== Phosphosite levels in human stem cell-derived cardiac organoids after directed maturation treatment or brief electrical pacing ==

Cardiac organoids were grown from human pluripotent stem cells in serum-free medium. They were either left untreated, exposed acutely to the directed-maturation pair DY131 and MK8722, or electrically paced at 120 beats per minute for five minutes. DY131 activates oestrogen-related receptors beta and gamma, nuclear receptors that drive mitochondrial and oxidative metabolism genes. MK8722 is a direct activator of AMP-activated protein kinase (AMPK), the energy-sensing kinase also engaged by exercise. Phosphopeptides were enriched on titanium dioxide and measured label-free to compare early signalling between the two maturation stimuli.

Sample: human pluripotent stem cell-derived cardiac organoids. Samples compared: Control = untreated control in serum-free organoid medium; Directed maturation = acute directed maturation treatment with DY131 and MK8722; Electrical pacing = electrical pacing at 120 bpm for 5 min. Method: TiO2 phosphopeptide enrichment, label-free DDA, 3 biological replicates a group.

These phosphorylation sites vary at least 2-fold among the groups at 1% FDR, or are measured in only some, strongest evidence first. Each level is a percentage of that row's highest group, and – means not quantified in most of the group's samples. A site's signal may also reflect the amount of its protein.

gene_name	site	Control	Directed maturation	Electrical pacing
SPTBN1	S2314+T2320	3	73	100
TTN	S3918	100	17	5
ATXN2L	S597	100	–	6
ATXN2L	S594	26	93	100

Titin S3918 phosphorylation is highest in untreated organoids and much lower after either stimulus, while the SPTBN1 S2314/T2320 doubly phosphorylated peptide peaks with pacing. For ATXN2L, S597 and S594 show opposite profiles even though the sites lie three residues apart on the same peptide. This pattern more likely reflects uncertain placement of the phosphate than two independently regulated sites.